# Cytosolic proteome of Bacillus subtilis 168 before, and one hour after, diamide or mock treatment in minimal medium

Bacillus subtilis 168 was grown in Belitsky minimal medium to mid-exponential phase. Cultures were sampled just before treatment, then one hour after adding either 1 mM diamide or plain medium, and cytosolic proteins were quantified in absolute terms against a spiked protein standard. Diamide oxidizes thiols and drives disulfide bond formation. In B. subtilis it switches on the Spx, CtsR and PerR stress regulons, which control thiol-redox enzymes, Clp proteases and oxidative-defence proteins.

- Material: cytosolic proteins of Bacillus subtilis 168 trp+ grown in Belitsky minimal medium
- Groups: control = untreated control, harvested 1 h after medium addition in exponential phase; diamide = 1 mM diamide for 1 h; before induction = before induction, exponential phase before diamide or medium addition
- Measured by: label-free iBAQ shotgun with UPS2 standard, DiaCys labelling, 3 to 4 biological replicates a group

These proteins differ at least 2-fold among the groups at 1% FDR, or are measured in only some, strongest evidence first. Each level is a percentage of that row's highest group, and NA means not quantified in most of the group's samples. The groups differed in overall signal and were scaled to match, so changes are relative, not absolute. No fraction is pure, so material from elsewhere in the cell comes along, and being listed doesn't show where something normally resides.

symbol	accession	name	control	diamide	before induction
gudB	P50735	Cryptic catabolic NAD-specific glutamate dehydrogenase GudB	100	2	96
mrgA	P37960	Metalloregulation DNA-binding stress protein	6	100	6
namA	P54550	NADPH dehydrogenase	3	100	4
yoaE	C0SP82	Probable oxidoreductase YoaE	100	7	85
yxjH	P42319	Uncharacterized protein YxjH	82	10	100
yvrD	O34782	Uncharacterized oxidoreductase YvrD	10	100	9
mecA	P37958	Adapter protein MecA 1	NA	100	10
abrB	P08874	Transition state regulatory protein AbrB	49	100	14
spoVG	P28015	Putative septation protein SpoVG	100	45	4
yhfK	O07609	Uncharacterized sugar epimerase YhfK	10	100	17
ywnB	P71037	Uncharacterized protein YwnB	8	100	NA
clpE	O31673	ATP-dependent Clp protease ATP-binding subunit ClpE	16	100	10
srfAA	P27206	Surfactin synthase subunit 1	100	18	38
copZ	O32221	Copper chaperone CopZ	NA	100	13
srfAC	Q08787	Surfactin synthase subunit 3	100	19	38
ydgI	P96707	Putative NAD(P)H nitroreductase YdgI	95	100	13
srfAB	Q04747	Surfactin synthase subunit 2	100	22	42
gabD	P94428	Succinate-semialdehyde dehydrogenase [NADP(+)]	8	100	12
yqeI	P54454	Probable RNA-binding protein YqeI	100	78	13
rpsL	P21472	Small ribosomal subunit protein uS12	26	100	46
rplO	P19946	Large ribosomal subunit protein uL15	51	100	18
hmoA	O31534	Heme-degrading monooxygenase HmoA	16	100	11
rpsF	P21468	Small ribosomal subunit protein bS6	87	100	22
yflT	P80241	General stress protein 17M	26	100	96
katA	P26901	Vegetative catalase	24	100	30
ytoP	O34924	Putative aminopeptidase YtoP	100	17	67
sufU	O32163	Zinc-dependent sulfurtransferase SufU	92	100	20
yfjR	O34969	Uncharacterized oxidoreductase YfjR	13	100	23
azoR1	O35022	FMN-dependent NADH:quinone oxidoreductase 1	26	100	35
ytxH	P40780	Uncharacterized protein YtxH	100	81	24
bioI	P53554	Biotin biosynthesis cytochrome P450	78	26	100
ytzB	O32065	Uncharacterized protein YtzB	16	100	43
yodC	P81102	Putative NAD(P)H nitroreductase YodC	35	100	21
cpfC	P32396	Coproporphyrin III ferrochelatase	16	100	40
acoB	O34591	Acetoin:2,6-dichlorophenolindophenol oxidoreductase subunit beta	31	100	68
rpmC	P12873	Large ribosomal subunit protein uL29	96	100	32
lipA	O32129	Lipoyl synthase	100	28	77
rplF	P46898	Large ribosomal subunit protein uL6	62	100	20
rplR	P46899	Large ribosomal subunit protein uL18	50	100	33
yqeY	P54464	Uncharacterized protein YqeY	100	83	24
degU	P13800	Transcriptional regulatory protein DegU	100	86	25
yclQ	P94421	Petrobactin-binding protein YclQ	75	27	100
clpC	P37571	Negative regulator of genetic competence ClpC/MecB	38	100	48
pckA	P54418	Phosphoenolpyruvate carboxykinase (ATP)	35	100	82
mhqA	O34689	Putative ring-cleaving dioxygenase MhqA	31	100	31
gltB	O34399	Glutamate synthase [NADPH] small chain	100	40	47
yvyD	P28368	Ribosome hibernation promotion factor	87	100	38
rpsI	P21470	Small ribosomal subunit protein uS9	40	100	42
rpsR	P21475	Small ribosomal subunit protein bS18	44	100	53
rplW	P42924	Large ribosomal subunit protein uL23	100	91	45
rpsK	P04969	Small ribosomal subunit protein uS11	38	100	39
yjlC	O34633	Uncharacterized protein YjlC	100	56	47
cysC	O34577	Probable adenylyl-sulfate kinase	88	100	43
yjcG	O31629	Putative phosphoesterase YjcG	54	100	47
yugI	P80870	General stress protein 13	67	100	47
frr	P81101	Ribosome-recycling factor	85	100	48

Proteins that peak after diamide include the Clp protease subunits ClpC and ClpE, which belong to the CtsR regulon, and their adaptor MecA. The PerR-controlled proteins MrgA and vegetative catalase KatA also peak there, as do several oxidoreductases such as NamA, YdgI, AzoR1 and YvrD, fitting a disulfide-stress response. The three surfactin synthase subunits are highest in the one-hour mock-treated control, which had grown further than the pre-treatment sample and had not been stressed.